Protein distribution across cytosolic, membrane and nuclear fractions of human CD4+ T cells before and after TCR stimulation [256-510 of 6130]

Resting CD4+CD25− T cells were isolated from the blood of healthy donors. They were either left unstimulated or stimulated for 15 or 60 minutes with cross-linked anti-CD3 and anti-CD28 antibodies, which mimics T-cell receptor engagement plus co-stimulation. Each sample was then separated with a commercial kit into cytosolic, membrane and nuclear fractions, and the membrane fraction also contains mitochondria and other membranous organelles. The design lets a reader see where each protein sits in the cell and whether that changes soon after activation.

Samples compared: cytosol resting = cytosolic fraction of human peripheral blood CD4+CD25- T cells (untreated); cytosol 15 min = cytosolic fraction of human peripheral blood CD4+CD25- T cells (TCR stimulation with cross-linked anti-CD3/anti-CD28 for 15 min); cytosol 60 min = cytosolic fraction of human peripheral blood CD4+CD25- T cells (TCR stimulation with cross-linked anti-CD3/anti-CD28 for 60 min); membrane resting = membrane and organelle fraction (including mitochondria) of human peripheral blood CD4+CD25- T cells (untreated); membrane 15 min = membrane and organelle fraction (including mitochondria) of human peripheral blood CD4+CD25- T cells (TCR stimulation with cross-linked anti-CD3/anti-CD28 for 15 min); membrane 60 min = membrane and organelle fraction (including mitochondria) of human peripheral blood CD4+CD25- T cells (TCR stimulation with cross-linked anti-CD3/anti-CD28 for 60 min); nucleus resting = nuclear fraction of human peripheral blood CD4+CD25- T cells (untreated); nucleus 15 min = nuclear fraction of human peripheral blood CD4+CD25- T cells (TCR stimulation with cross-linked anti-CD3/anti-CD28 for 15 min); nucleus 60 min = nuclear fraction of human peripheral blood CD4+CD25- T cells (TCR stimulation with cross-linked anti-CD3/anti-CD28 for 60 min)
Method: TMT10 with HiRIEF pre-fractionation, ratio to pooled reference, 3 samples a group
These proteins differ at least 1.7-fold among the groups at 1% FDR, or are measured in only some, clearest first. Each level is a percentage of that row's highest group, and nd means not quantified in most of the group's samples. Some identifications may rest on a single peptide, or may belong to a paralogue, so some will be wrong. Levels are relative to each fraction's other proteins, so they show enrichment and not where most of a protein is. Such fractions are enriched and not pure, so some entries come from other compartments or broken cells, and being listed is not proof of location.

gene_name,name,cytosol resting,cytosol 15 min,cytosol 60 min,membrane resting,membrane 15 min,membrane 60 min,nucleus resting,nucleus 15 min,nucleus 60 min
SNRNP200,U5 small nuclear ribonucleoprotein 200 kDa helicase,12,11,11,18,20,20,90,68,100
PRPF6,Pre-mRNA-processing factor 6,10,10,10,22,22,24,78,77,100
TMEM222,transmembrane protein 222,11,11,13,88,88,100,29,33,18
VPS72,Vacuolar protein sorting-associated protein 72 homolog,7,7,6,9,8,9,70,46,100
ARHGDIB,Rho GDP-dissociation inhibitor 2,100,99,96,21,21,15,11,9,12
EPC2,Enhancer of polycomb homolog 2,6,8,8,9,10,9,69,83,100
L3MBTL2,Lethal(3)malignant brain tumor-like protein 2,10,10,11,15,15,16,83,69,100
COA4,"Cytochrome c oxidase assembly factor 4 homolog, mitochondrial",11,10,11,100,90,92,27,31,14
LYAR,Cell growth-regulating nucleolar protein,8,8,9,12,13,13,66,83,100
TSPAN31,tetraspanin 31,9,11,9,82,81,100,42,44,37
ETFRF1,Electron transfer flavoprotein regulatory factor 1,7,8,10,88,91,100,28,33,19
NFRKB,Nuclear factor related to kappa-B-binding protein,9,10,10,14,13,15,68,71,100
CTR9,RNA polymerase-associated protein CTR9 homolog,10,9,10,14,15,14,84,73,100
NTHL1,Endonuclease III-like protein 1,9,11,9,7,8,6,64,86,100
RRS1,Ribosome biogenesis regulatory protein homolog,8,9,9,10,11,11,73,62,100
ISY1,Pre-mRNA-splicing factor ISY1 homolog,11,10,9,27,28,28,79,80,100
HEATR1,HEAT repeat-containing protein 1,11,11,11,11,12,12,89,67,100
KANSL2,KAT8 regulatory NSL complex subunit 2,7,7,7,6,8,8,82,62,100
GZMA,Granzyme A,17,18,16,9,9,8,81,74,100
OS9,"OS9, endoplasmic reticulum lectin",8,6,7,33,29,37,72,53,100
KLF2,Krueppel-like factor 2,9,9,7,16,18,17,92,80,100
TCF20,Transcription factor 20,9,10,9,10,11,11,82,74,100
RBM5,RNA-binding protein 5,9,9,9,16,18,20,90,73,100
COIL,Coilin,10,9,10,20,22,25,67,63,100
ELMSAN1,ELM2 and Myb/SANT domain containing 1,9,9,11,9,11,12,73,82,100
FYTTD1,UAP56-interacting factor,8,8,8,17,20,20,100,81,95
BHLHE40,Class E basic helix-loop-helix protein 40,8,6,8,14,15,15,79,76,100
THAP1,THAP domain-containing protein 1,9,9,8,13,14,12,96,73,100
WDR3,WD repeat-containing protein 3,13,12,12,11,11,11,78,73,100
KNOP1,Lysine-rich nucleolar protein 1,11,12,11,13,14,15,76,69,100
POLDIP3,Polymerase delta-interacting protein 3,10,9,10,20,21,24,85,92,100
POMK,Protein O-mannose kinase,7,8,10,89,90,100,39,36,26
VRK3,Serine/threonine-protein kinase VRK3,10,8,10,8,8,8,83,77,100
PHF20L1,PHD finger protein 20-like 1,8,9,9,7,9,7,75,92,100
ZNF652,Zinc finger protein 652,10,11,10,17,16,17,67,71,100
BUD13,BUD13 homolog,8,8,8,21,20,22,68,78,100
TRA2B,Transformer-2 protein homolog beta,8,8,8,24,26,26,100,80,92
TAF5,Transcription initiation factor TFIID subunit 5,8,8,8,13,13,12,70,68,100
WDR36,WD repeat-containing protein 36,8,9,10,11,11,11,77,71,100
LRIF1,Ligand-dependent nuclear receptor-interacting factor 1,10,10,9,11,12,12,90,86,100
SUPT20H,Transcription factor SPT20 homolog,9,10,10,18,20,21,73,88,100
SMU1,WD40 repeat-containing protein SMU1,13,12,11,14,15,16,73,73,100
ZC3HC1,zinc finger C3HC-type containing 1,11,12,13,16,16,17,85,83,100
VDAC2,Non-selective voltage-gated ion channel VDAC2,13,12,13,88,88,100,43,44,35
KANSL3,KAT8 regulatory NSL complex subunit 3,10,9,10,12,12,12,65,74,100
INTS1,Integrator complex subunit 1,11,12,12,17,18,19,99,75,100
RNPS1,RNA binding protein with serine rich domain 1,7,8,7,13,15,14,81,90,100
RAD21,Double-strand-break repair protein rad21 homolog,12,11,10,16,17,19,81,60,100
SCAF11,SR-related CTD associated factor 11,11,10,11,12,13,13,85,91,100
H2BC5,Histone H2B type 1-D,4,4,3,3,3,3,100,58,91
KMT2C,Histone-lysine N-methyltransferase 2C,12,11,11,13,15,15,76,62,100
ING3,inhibitor of growth family member 3,11,11,11,12,13,13,100,75,96
TBP,TATA-box binding protein,10,11,10,10,10,10,74,86,100
JTB,Protein JTB,4,6,6,73,98,100,30,29,15
U2SURP,U2 snRNP-associated SURP motif-containing protein,12,12,12,27,28,29,82,84,100
GADD45GIP1,Large ribosomal subunit protein mL64,11,13,15,86,84,100,39,39,33
SMCHD1,Structural maintenance of chromosomes flexible hinge domain-containing protein 1,10,10,11,19,18,23,81,84,100
PWWP2A,PWWP domain-containing protein 2A,12,13,8,7,8,8,80,57,100
ING1,Inhibitor of growth protein 1,9,8,9,32,29,38,80,83,100
AFF4,AF4/FMR2 family member 4,9,9,9,28,26,30,72,77,100
PLRG1,Pleiotropic regulator 1,11,10,10,16,17,17,97,81,100
ADAR,Double-stranded RNA-specific adenosine deaminase,10,10,10,15,17,17,96,78,100
EPC1,Enhancer of polycomb homolog 1,7,5,6,5,8,7,87,72,100
ADNP2,Activity-dependent neuroprotector homeobox protein 2,5,4,6,8,8,9,68,63,100
WTAP,Pre-mRNA-splicing regulator WTAP,9,9,9,17,19,22,97,81,100
SENP3,Sentrin-specific protease 3,9,8,9,13,12,13,85,67,100
INTS3,Integrator complex subunit 3,13,13,13,18,20,20,100,67,94
MRPL39,Large ribosomal subunit protein mL39,12,14,13,93,87,100,39,38,27
AKAP17A,A-kinase anchor protein 17A,11,13,9,19,21,21,70,66,100
GATA3,Trans-acting T-cell-specific transcription factor GATA-3,6,5,6,7,8,7,100,68,87
DHX33,DEAH-box helicase 33,11,10,13,10,11,10,63,66,100
PRPF38A,Pre-mRNA-splicing factor 38A,12,14,13,15,17,16,74,65,100
MCUB,"Calcium uniporter regulatory subunit MCUb, mitochondrial",17,13,16,90,90,100,40,37,27
PIGBOS1,Protein PIGBOS1,6,9,9,94,82,100,18,28,6
IK,Protein Red,12,11,12,18,19,21,87,86,100
C19orf47,Uncharacterized protein C19orf47,9,8,9,16,16,19,87,74,100
CDC42SE2,CDC42 small effector 2,17,18,19,87,90,100,26,30,12
MRPS21,Small ribosomal subunit protein bS21m,6,6,8,87,83,100,29,30,14
USF2,Upstream stimulatory factor 2,12,12,12,11,12,12,83,82,100
MTA1,Metastasis-associated protein MTA1,9,8,8,13,14,15,81,68,100
RBMXL1,"RNA binding motif protein, X-linked-like-1",7,6,5,10,13,14,99,83,100
TRAM1,translocation associated membrane protein 1,10,10,11,82,84,100,63,61,63
TMEM214,Transmembrane protein 214,9,8,10,19,18,21,92,78,100
POLR2A,polymerase (RNA) II subunit A,13,13,14,17,17,18,84,77,100
BRMS1,breast cancer metastasis suppressor 1,9,9,10,29,29,33,85,78,100
ADNP,Activity-dependent neuroprotector homeobox protein,11,11,12,26,26,30,77,71,100
GDI1,Rab GDP dissociation inhibitor alpha,96,100,95,24,23,17,14,14,19
ADARB1,Double-stranded RNA-specific editase 1,11,11,11,19,21,22,76,68,100
WDR33,pre-mRNA 3' end processing protein WDR33,11,10,9,19,23,22,74,84,100
NSA2,Ribosome biogenesis protein NSA2 homolog,8,10,8,9,10,9,83,66,100
ZNF143,Zinc finger protein 143,8,9,11,24,18,24,84,93,100
SAFB,Scaffold attachment factor B1,7,8,7,12,14,14,92,75,100
COX7B,cytochrome c oxidase subunit 7B,9,9,9,82,76,100,28,29,14
TADA3,Transcriptional adapter 3,9,11,10,22,22,24,82,84,100
HNRNPDL,heterogeneous nuclear ribonucleoprotein D like,8,9,9,22,26,26,100,79,90
ZNF865,Zinc finger protein 865,7,8,7,15,9,14,80,61,100
KDM6A,lysine demethylase 6A,9,9,8,10,14,14,77,71,100
MRPL41,Large ribosomal subunit protein mL41,12,13,13,87,80,100,33,35,27
BYSL,Bystin,19,19,19,13,13,13,85,74,100
ATXN7,Ataxin-7,5,5,5,13,14,11,86,71,100
BRIX1,Ribosome biogenesis protein BRX1 homolog,13,13,13,19,18,18,92,73,100
MYEF2,myelin expression factor 2,8,9,8,22,21,25,88,70,100
POT1,protection of telomeres 1,16,17,17,11,11,12,92,83,100
ZNF512B,Zinc finger protein 512B,9,9,8,10,11,11,100,77,95
BRI3BP,BRI3-binding protein,9,6,7,82,84,100,64,69,73
POLR2G,DNA-directed RNA polymerase II subunit RPB7,10,10,14,18,18,18,80,69,100
ATP5PD,"ATP synthase peripheral stalk subunit d, mitochondrial",15,14,15,82,82,100,35,36,26
CHCHD4,Mitochondrial intermembrane space import and assembly protein 40,10,11,11,90,83,100,28,31,15
POLR1E,DNA-directed RNA polymerase I subunit RPA49,12,12,11,11,12,12,70,74,100
ZC3H18,Zinc finger CCCH domain-containing protein 18,13,12,13,31,33,36,88,79,100
SART1,U4/U6.U5 tri-snRNP-associated protein 1,11,11,10,25,27,28,86,92,100
EBNA1BP2,Probable rRNA-processing protein EBP2,11,11,11,21,21,20,91,76,100
LDHB,L-lactate dehydrogenase B chain,95,100,93,22,22,17,15,14,17
TP53BP1,TP53-binding protein 1,10,10,10,11,11,11,97,81,100
THRAP3,Thyroid hormone receptor-associated protein 3,13,13,12,35,38,39,93,77,100
URB2,Unhealthy ribosome biogenesis protein 2 homolog,8,8,8,8,8,7,79,54,100
NUP85,Nuclear pore complex protein Nup85,15,15,15,12,13,12,83,75,100
TAGLN2,Transgelin-2,99,100,98,22,22,17,14,15,18
CLPTM1,Putative lipid scramblase CLPTM1,9,9,11,89,76,100,37,36,23
UTP18,U3 small nucleolar RNA-associated protein 18 homolog,13,12,13,11,12,13,79,77,100
MT-ND5,NADH-ubiquinone oxidoreductase chain 5,4,9,7,69,77,100,47,47,38
BCAS2,Pre-mRNA-splicing factor SPF27,12,12,12,15,18,18,96,79,100
DDX23,Probable ATP-dependent RNA helicase DDX23,12,12,12,24,26,28,81,80,100
C19orf53,Leydig cell tumor 10 kDa protein homolog,12,11,12,11,11,12,87,60,100
SNW1,SNW domain-containing protein 1,12,12,12,17,19,18,100,80,100
PYURF,"Protein preY, mitochondrial",4,5,5,100,96,87,21,30,14
NDUFB5,"NADH dehydrogenase [ubiquinone] 1 beta subcomplex subunit 5, mitochondrial",13,12,13,92,89,100,32,33,22
TINF2,TERF1-interacting nuclear factor 2,7,6,7,5,6,6,82,69,100
INO80,INO80 complex subunit,9,9,10,9,10,10,90,51,100
HSD17B10,3-hydroxyacyl-CoA dehydrogenase type-2,15,15,16,93,89,100,39,40,29
CKAP4,Cytoskeleton-associated protein 4,16,14,16,89,89,100,87,78,88
CDC27,cell division cycle 27,23,23,22,12,14,11,74,62,100
MCRS1,Microspherule protein 1,9,10,9,10,11,12,78,71,100
INTS8,Integrator complex subunit 8,13,13,13,21,22,25,89,79,100
UQCC4,Ubiquinol-cytochrome c reductase complex assembly factor 4,9,9,10,92,83,100,54,55,47
EMSY,BRCA2-interacting transcriptional repressor EMSY,12,10,12,13,15,14,85,71,100
NONO,Non-POU domain-containing octamer-binding protein,11,11,11,21,24,25,79,84,100
NSMCE1,Non-structural maintenance of chromosomes element 1 homolog,13,12,12,16,18,18,68,72,100
CANX,Calnexin,14,15,15,100,88,97,36,39,28
SNRPC,U1 small nuclear ribonucleoprotein C,12,12,15,64,62,70,100,76,91
PDHB,"Pyruvate dehydrogenase E1 component subunit beta, mitochondrial",15,15,15,95,87,100,39,41,31
RBM12B,RNA-binding protein 12B,11,11,11,25,26,29,89,76,100
NCOA5,Nuclear receptor coactivator 5,10,11,12,18,21,19,86,73,100
FIP1L1,Pre-mRNA 3'-end-processing factor FIP1,8,9,11,27,29,33,99,84,100
WDR18,WD repeat domain 18,10,10,10,14,16,17,93,81,100
SMARCC2,SWI/SNF complex subunit SMARCC2,10,10,9,33,42,44,80,64,100
PGK1,Phosphoglycerate kinase 1,95,100,92,23,23,16,15,15,18
YWHAQ,14-3-3 protein theta,99,100,93,25,25,20,14,15,18
DHX9,ATP-dependent RNA helicase A,11,11,11,15,17,17,80,65,100
IKBKB,Inhibitor of nuclear factor kappa-B kinase subunit beta,98,100,95,22,21,15,15,14,17
RBM15B,Putative RNA-binding protein 15B,10,9,9,13,16,16,79,74,100
MTERF4,"Transcription termination factor 4, mitochondrial",13,13,14,95,92,100,45,50,40
NDUFA5,NADH dehydrogenase [ubiquinone] 1 alpha subcomplex subunit 5,10,13,10,85,86,100,32,32,22
PNO1,RNA-binding protein PNO1,12,13,14,11,12,12,70,63,100
SIN3B,Paired amphipathic helix protein Sin3b,13,13,12,14,15,15,100,73,100
BRD7,Bromodomain-containing protein 7,11,11,10,16,17,16,91,78,100
HNRNPU,heterogeneous nuclear ribonucleoprotein U,13,12,13,44,44,48,97,76,100
ATP5PF,"ATP synthase peripheral stalk subunit F6, mitochondrial",12,13,12,100,85,98,33,32,19
PHF8,Histone lysine demethylase PHF8,15,12,16,22,24,24,90,68,100
OTUB1,Ubiquitin thioesterase OTUB1,98,100,99,21,21,15,15,14,18
PKNOX1,PBX/knotted 1 homeobox 1,6,7,7,13,17,18,100,73,98
TFAM,"Transcription factor A, mitochondrial",11,11,11,28,26,30,93,100,100
TASP1,Threonine aspartase 1,11,11,11,21,21,22,89,74,100
ECH1,"Delta(3,5)-Delta(2,4)-dienoyl-CoA isomerase, mitochondrial",13,15,14,100,91,92,32,32,23
SETD2,Histone-lysine N-methyltransferase SETD2,12,12,12,24,25,26,81,79,100
RBM17,Splicing factor 45,13,12,12,27,30,30,91,72,100
INTS2,integrator complex subunit 2,10,12,10,16,17,18,77,65,100
SH3BGRL,Adapter SH3BGRL,94,100,98,21,22,15,13,14,17
INTS7,Integrator complex subunit 7,12,12,11,16,18,19,72,59,100
CHTOP,Chromatin target of PRMT1 protein,12,12,11,19,21,23,100,80,100
BICRA,BRD4-interacting chromatin-remodeling complex-associated protein,11,13,12,29,28,30,91,83,100
RPL7L1,Ribosomal protein uL30-like,13,12,13,16,16,16,92,79,100
AIFM1,"apoptosis inducing factor, mitochondria associated 1",14,14,14,85,87,100,37,37,25
PGAM1,Phosphoglycerate mutase 1,95,100,87,23,23,16,12,11,15
ATRX,Transcriptional regulator ATRX,14,14,14,32,33,38,100,75,98
STRBP,Spermatid perinuclear RNA-binding protein,10,9,11,22,27,24,100,76,96
NSD3,Histone-lysine N-methyltransferase NSD3,9,9,9,9,9,10,74,67,100
WAPL,Wings apart-like protein homolog,14,13,14,25,25,29,85,77,100
TPI1,Triosephosphate isomerase,95,96,100,24,25,18,18,16,21
ARMC10,Armadillo repeat-containing protein 10,5,5,6,79,88,100,25,31,11
CBX4,E3 SUMO-protein ligase CBX4,10,8,9,16,17,19,100,80,95
RMDN1,Regulator of microtubule dynamics protein 1,12,13,13,91,78,100,38,41,29
DDX54,ATP-dependent RNA helicase DDX54,12,11,12,10,11,11,67,62,100
VAPA,Vesicle-associated membrane protein-associated protein A,11,7,10,78,90,100,40,42,37
ATAD3A,ATPase family AAA domain-containing protein 3A,11,13,14,58,57,66,99,90,100
PRR12,Proline-rich protein 12,10,13,14,23,23,23,93,90,100
MYLK4,Myosin light chain kinase family member 4,98,100,98,23,22,16,18,15,17
DDX49,Probable ATP-dependent RNA helicase DDX49,15,15,15,13,13,12,77,69,100
PLS1,Plastin-1,100,97,92,26,26,20,16,14,19
TOX4,TOX high mobility group box family member 4,9,8,9,9,9,10,100,74,93
PNKD,Probable thioesterase PNKD,10,10,14,90,81,100,40,46,28
CTNNBL1,Beta-catenin-like protein 1,12,12,12,20,20,21,79,62,100
PUSL1,tRNA pseudouridine synthase-like 1,14,11,17,68,62,69,76,80,100
SLC25A30,Kidney mitochondrial carrier protein 1,12,10,11,91,98,100,45,41,37
YARS2,"Tyrosine--tRNA ligase, mitochondrial",12,14,17,85,78,100,37,41,26
TFB1M,"Dimethyladenosine transferase 1, mitochondrial",6,7,7,35,35,43,67,64,100
ENO1,Alpha-enolase,95,100,96,23,24,17,17,15,19
STK4,Serine/threonine-protein kinase 4,97,95,100,29,28,24,17,19,19
STT3A,Dolichyl-diphosphooligosaccharide--protein glycosyltransferase subunit STT3A,15,15,15,89,88,100,37,37,26
MRPL21,Large ribosomal subunit protein bL21m,15,16,14,81,82,100,54,53,49
PRPF3,U4/U6 small nuclear ribonucleoprotein Prp3,12,13,12,25,26,26,71,77,100
HMGXB4,HMG domain-containing protein 4,9,9,9,11,11,12,80,85,100
INTS12,integrator complex subunit 12,10,10,10,18,18,20,88,84,100
STRN3,Striatin-3,13,13,12,30,29,32,77,72,100
TRERF1,Transcriptional-regulating factor 1,13,11,13,15,17,17,83,76,100
NKAPD1,Uncharacterized protein NKAPD1,12,12,13,30,33,38,94,75,100
ZNF592,Zinc finger protein 592,11,10,10,18,17,20,73,74,100
XAB2,Pre-mRNA-splicing factor SYF1,14,14,13,26,29,30,100,73,97
NOL10,Nucleolar protein 10,10,11,11,9,11,9,71,56,100
OXA1L,Mitochondrial inner membrane protein OXA1L,12,13,12,81,90,100,34,37,28
NCALD,Neurocalcin-delta,94,95,100,27,28,21,16,15,13
ACIN1,apoptotic chromatin condensation inducer 1,14,15,15,12,13,12,78,75,100
LNPK,Endoplasmic reticulum junction formation protein lunapark,14,16,17,89,87,100,33,35,23
ATP5MK,"ATP synthase F(0) complex subunit k, mitochondrial",10,12,13,78,95,100,30,34,21
SP100,Nuclear autoantigen Sp-100,7,9,10,15,14,14,91,71,100
ING4,Inhibitor of growth protein 4,11,11,10,14,15,17,82,74,100
ZNF32,Zinc finger protein 32,6,7,7,8,10,10,81,73,100
NIT2,Omega-amidase NIT2,98,100,98,31,32,26,17,16,18
SYMPK,Symplekin,10,10,10,23,25,25,89,70,100
CHD2,Chromodomain-helicase-DNA-binding protein 2,14,14,14,23,24,26,100,78,98
MPI,mannose phosphate isomerase,94,100,90,20,19,14,16,14,18
HNRNPA0,Heterogeneous nuclear ribonucleoprotein A0,9,9,10,21,22,25,96,74,100
RFXAP,Regulatory factor X-associated protein,11,12,9,21,23,24,88,75,100
MRGBP,MRG/MORF4L-binding protein,12,11,12,17,17,18,82,95,100
ADSL,adenylosuccinate lyase,97,100,100,26,26,22,17,16,21
SIN3A,Paired amphipathic helix protein Sin3a,12,12,13,28,27,32,79,72,100
TAF2,Transcription initiation factor TFIID subunit 2,14,15,16,17,20,19,90,65,100
NXF1,Nuclear RNA export factor 1,17,17,18,13,13,12,71,67,100
PPAN,Suppressor of SWI4 1 homolog,13,13,14,16,19,17,79,61,100
TXN2,"Thioredoxin, mitochondrial",10,12,13,88,81,100,28,28,11
GNPDA2,Glucosamine-6-phosphate deaminase 2,97,100,98,28,28,24,20,16,19
SP3,Transcription factor Sp3,8,9,9,21,22,23,80,94,100
RNF169,E3 ubiquitin-protein ligase RNF169,9,10,10,9,11,11,83,83,100
DEAF1,Deformed epidermal autoregulatory factor 1 homolog,7,8,8,19,19,21,65,79,100
PDS5B,PDS5 cohesin associated factor B,10,11,10,10,11,12,100,78,95
DSCR3,DSCR3 arrestin fold containing,100,98,96,30,30,26,14,18,18
RRP1,Ribosomal RNA processing protein 1 homolog A,13,13,13,22,23,23,70,64,100
ANXA6,annexin A6,98,100,96,32,32,26,13,13,9
PTTG1IP,pituitary tumor-transforming 1 interacting protein,10,13,13,79,92,100,36,31,20
LCP1,Plastin-2,98,100,94,25,26,20,18,16,21
DDX47,Probable ATP-dependent RNA helicase DDX47,14,14,13,14,15,15,65,71,100
MSL2,E3 ubiquitin-protein ligase MSL2,12,12,12,10,10,10,80,79,100
RSF1,Remodeling and spacing factor 1,13,13,14,21,22,23,93,71,100
EIF4E2,eukaryotic translation initiation factor 4E family member 2,73,70,100,49,36,40,13,19,12
MORF4L1,Mortality factor 4-like protein 1,10,10,11,14,13,14,64,85,100
EIF5,Eukaryotic translation initiation factor 5,96,98,100,28,29,22,16,17,19
RPN1,Dolichyl-diphosphooligosaccharide--protein glycosyltransferase subunit 1,18,19,18,88,83,100,50,49,46
MAX,Protein max,11,10,10,31,33,37,83,65,100
ANKRD11,Ankyrin repeat domain-containing protein 11,12,13,13,17,16,18,79,71,100
CHP1,Calcineurin B homologous protein 1,15,14,18,100,89,100,55,51,54
RBPJ,Recombining binding protein suppressor of hairless,13,12,13,14,14,15,69,71,100
ARL2BP,ADP-ribosylation factor-like protein 2-binding protein,97,100,97,18,19,14,11,11,10
MRPS6,Small ribosomal subunit protein bS6m,12,16,13,85,77,100,36,45,29
BANP,Protein BANP,11,13,13,11,10,10,96,77,100
PIGM,"GPI alpha-1,4-mannosyltransferase I, catalytic subunit",12,13,14,91,89,100,32,32,25